Chamber-specific protein levels in the domestic pig heart: both atria and both ventricles

Biopsies were taken from the muscular free walls of all four heart chambers of domestic pigs: left and right ventricle, and left and right atrium. The pig heart is close to the human heart in size and physiology, which makes it a common large-animal model in cardiac research.

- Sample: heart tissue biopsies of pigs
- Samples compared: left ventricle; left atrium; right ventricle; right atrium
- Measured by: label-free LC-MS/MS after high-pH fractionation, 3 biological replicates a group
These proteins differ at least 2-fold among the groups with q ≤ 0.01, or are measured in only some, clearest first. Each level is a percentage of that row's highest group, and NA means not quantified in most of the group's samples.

| gene | accession | protein name | left ventricle | left atrium | right ventricle | right atrium |
| --- | --- | --- | --- | --- | --- | --- |
| NPPB | P07634 | Natriuretic peptides B | <1 | 54 | <1 | 100 |
| ATP1A3 | ENSSSCP00000003299 | ATPase, Na+/K+ transporting, alpha 3 polypeptide | 2 | 100 | <1 | 61 |
| RABGAP1L | ENSSSCP00000016435 | Uncharacterized protein | 3 | 100 | 1 | 63 |
| NPPA | ENSSSCP00000003721 | natriuretic peptide A | <1 | 86 | 3 | 100 |
| CRABP1 | ENSSSCP00000023870 | Sus scrofa cellular retinoic acid binding protein 1 (LOC100169745), mRNA. | 1 | 100 | 1 | 2 |
| PLCB1 | ENSSSCP00000007520 | Uncharacterized protein | 3 | 100 | 5 | 50 |
| MLC2V | ENSSSCP00000010494 | Sus scrofa myosin light chain 2V (MLC2V), mRNA. | 99 | 5 | 100 | 12 |
| KCNJ5 | O02670 | G protein-activated inward rectifier potassium channel 4 | 3 | 100 | 3 | 35 |
| PFKFB2 | ENSSSCP00000016603 | 6-phosphofructo-2-kinase/fructose-2,6-biphosphatase 2 | 78 | 5 | 100 | 6 |
| ENSSSCG00000030999 | ENSSSCP00000029062 | myosin, heavy chain 6, cardiac muscle, alpha | 3 | 88 | 6 | 100 |
| MAP3K5 | ENSSSCP00000025416 | Uncharacterized protein | 100 | 4 | 61 | 6 |
| PAM | ENSSSCP00000015087 | peptidylglycine alpha-amidating monooxygenase | 4 | 100 | 5 | 66 |
| HSPB6 | ENSSSCP00000027595 | heat shock protein, alpha-crystallin-related, B6 | 100 | 10 | 74 | 11 |
| AKR1CL1 | ENSSSCP00000027884 | Aldo-keto reductase | 5 | 24 | 7 | 100 |
| MYL7 | F1SSF9 | Myosin regulatory light chain 2, atrial isoform | 11 | 87 | 14 | 100 |
| MYL1 | ENSSSCP00000017116 | myosin light chain 1/3, skeletal muscle isoform | 24 | 4 | 100 | 14 |
| PDIA2 | ENSSSCP00000008522 | protein disulfide isomerase family A, member 2 | 100 | 6 | 74 | 9 |
| GPC4 | ENSSSCP00000013478 | glypican 4 | 7 | 100 | 13 | 68 |
| TUBA8 | ENSSSCP00000000821 |  | 100 | 5 | 79 | 6 |
| TNNT1 | ENSSSCP00000026745 | Sus scrofa troponin T type 1 (skeletal, slow) (TNNT1), mRNA. | 100 | NA | 8 | 3 |
| SULF2 | ENSSSCP00000007944 | Uncharacterized protein | 12 | 100 | 10 | 51 |
| SMYD2 | ENSSSCP00000016522 | SET and MYND domain containing 2 | 100 | 11 | 60 | 5 |
| MYL4 | F1RRT2 | Myosin light chain 4 | 12 | 89 | 18 | 100 |
| BGN | ENSSSCP00000013573 | biglycan | 10 | 67 | 23 | 100 |
| FABP7 | ENSSSCP00000004572 | fatty acid binding protein 7, brain | 7 | 100 | 9 | 43 |
| PDLIM1 | ENSSSCP00000011180 |  | 100 | 14 | 69 | 21 |
| GLB1 | ENSSSCP00000023183 |  | 9 | 95 | 11 | 100 |
| CEND1 | Q29026 | Cell cycle exit and neuronal differentiation protein 1 | 12 | 56 | 10 | 100 |
| GLUL | ENSSSCP00000016481 | Sus scrofa glutamate-ammonia ligase (GLUL), mRNA. | 100 | 8 | 60 | 36 |
| TINAGL1 | ENSSSCP00000003904 | tubulointerstitial nephritis antigen-like 1 | 100 | 14 | 54 | 16 |
| FKBP11 | ENSSSCP00000000187 | FK506 binding protein 11, 19 kDa | 19 | 96 | 23 | 100 |
| ENSSSCG00000006707 | ENSSSCP00000007152 | phosphodiesterase 4D interacting protein | 100 | NA | 11 | 97 |
| COL14A1 | ENSSSCP00000006405 | collagen, type XIV, alpha 1 | 21 | 100 | 38 | 67 |
| CYB5R1 | ENSSSCP00000011654 | cytochrome b5 reductase 1 | 100 | 21 | 79 | 31 |
| HOMER2 | ENSSSCP00000001971 | homer homolog 2 (Drosophila) | 100 | 12 | 61 | 13 |
| DHRS4 | ENSSSCP00000002200 | Sus scrofa dehydrogenase/reductase (SDR family) member 4 (DHRS4), mRNA. | 100 | 23 | 65 | 26 |
| MYL3 | ENSSSCP00000012076 | myosin, light chain 3, alkali | 86 | 19 | 100 | 22 |
| PAK1 | ENSSSCP00000015799 | p21 protein (Cdc42/Rac)-activated kinase 1 | 14 | 100 | 16 | 90 |
| SMPDL3B | ENSSSCP00000003886 | sphingomyelin phosphodiesterase, acid-like 3B | 28 | 100 | 16 | 64 |
| PPP3CA | ENSSSCP00000009781 |  | 24 | 100 | 28 | 90 |
| EPHX2 | ENSSSCP00000010323 | epoxide hydrolase 2, cytoplasmic | 100 | 24 | 62 | 20 |
| ENSSSCG00000025630 | ENSSSCP00000027549 | Uncharacterized protein | 30 | 26 | 24 | 100 |
| CKMT2 | ENSSSCP00000015023 | Sus scrofa creatine kinase, mitochondrial 2 (sarcomeric) (CKMT2), nuclear gene encoding mitochondrial protein, mRNA. | 100 | 24 | 68 | 32 |
| FBP1 | ENSSSCP00000011671 | fructose-1,6-bisphosphatase 1 | 26 | 100 | 23 | 82 |
| C7 | ENSSSCP00000017865 | complement component 7 | 28 | 27 | 29 | 100 |
| ENSSSCG00000029912 | ENSSSCP00000019503 | Uncharacterized protein | 72 | 49 | 100 | 26 |
| AHCYL2 | ENSSSCP00000017552 | adenosylhomocysteinase-like 2 | 100 | 18 | 46 | 19 |
| XIRP1 | ENSSSCP00000012011 | xin actin-binding repeat containing 1 | 100 | 27 | 78 | 25 |
| AASS | ENSSSCP00000017598 | aminoadipate-semialdehyde synthase | 32 | 96 | 27 | 100 |
| PAPSS2 | ENSSSCP00000011126 | 3-phosphoadenosine 5-phosphosulfate synthase 2 | 25 | 74 | 25 | 100 |
| CKB | ENSSSCP00000025941 | creatine kinase, brain | 39 | 54 | 17 | 100 |
| HAPLN3 | ENSSSCP00000024189 | hyaluronan and proteoglycan link protein 3 | 100 | 23 | 90 | 42 |
| ENSSSCP00000011541 | ENSSSCP00000011541 | mitochondrial amidoxime reducing component 2 | 100 | 24 | 79 | 29 |
| SLC25A22 | ENSSSCP00000013654 | solute carrier family 25 (mitochondrial carrier: glutamate), member 22 | 23 | 60 | 34 | 100 |
| SH3KBP1 | ENSSSCP00000029213 | SH3-domain kinase binding protein 1 | 95 | 29 | 100 | 28 |
| GJA5 | ENSSSCP00000007140 | gap junction protein, alpha 5, 40kDa | NA | 100 | NA | 24 |
| ACO1 | ENSSSCP00000024376 | aconitase 1, soluble | 100 | 30 | 89 | 30 |
| AEBP1 | ENSSSCP00000017744 | Uncharacterized protein | 25 | 100 | 40 | 81 |
| LRRC20 | ENSSSCP00000010945 | leucine rich repeat containing 20 | 100 | 34 | 75 | 26 |
| MAP1B | ENSSSCP00000017984 | microtubule-associated protein 1B | 43 | 100 | 33 | 78 |
| MAOB | ENSSSCP00000028353 | monoamine oxidase B | 25 | 58 | 46 | 100 |
| VCAN | ENSSSCP00000022885 | Sus scrofa versican (VCAN), mRNA. | 26 | 100 | 31 | 95 |
| DYSF | ENSSSCP00000008874 |  | 100 | 29 | 82 | 39 |
| FBLN5 | ENSSSCP00000002645 | fibulin 5 | 28 | 100 | 31 | 98 |
| ENSSSCG00000002780 | ENSSSCP00000002999 | tubulin polymerization-promoting protein family member 3 | 31 | 89 | 37 | 100 |
| NES | ENSSSCP00000025811 | Uncharacterized protein | 33 | 100 | 35 | 92 |
| OGN | ENSSSCP00000020799 | Uncharacterized protein | 33 | 58 | 60 | 100 |
| ETFDH | ENSSSCP00000009469 | electron-transferring-flavoprotein dehydrogenase | 100 | 50 | 90 | 41 |
| LCLAT1 | ENSSSCP00000022873 | Sus scrofa lysocardiolipin acyltransferase 1 (LCLAT1), mRNA. | 100 | 52 | 82 | 37 |
| ADHFE1 | ENSSSCP00000006624 | alcohol dehydrogenase, iron containing, 1 | 100 | 44 | 89 | 41 |
| BCAT2 | ENSSSCP00000003397 | Branched-chain-amino-acid aminotransferase, mitochondrial | 86 | 44 | 100 | 42 |
| ENSSSCG00000008046 | ENSSSCP00000008594 | phosphoglycolate phosphatase | 100 | 51 | 96 | 45 |
| TGM2 | ENSSSCP00000022472 | transglutaminase 2 | 41 | 100 | 45 | 72 |
| HADHB | ENSSSCP00000009135 | hydroxyacyl-CoA dehydrogenase/3-ketoacyl-CoA thiolase/enoyl-CoA hydratase (trifunctional protein), beta subunit | 100 | 46 | 86 | 48 |

In both atria, the natriuretic peptides A and B are high, and so are the atrial myosin light chains MYL7 and MYL4 and alpha-myosin heavy chain (MYH6). The ventricular light chain MLC2V is nearly confined to the two ventricles. The acetylcholine-activated potassium channel subunit KCNJ5 (GIRK4) is also highest in the atria, in line with the strong vagal control of atrial electrophysiology.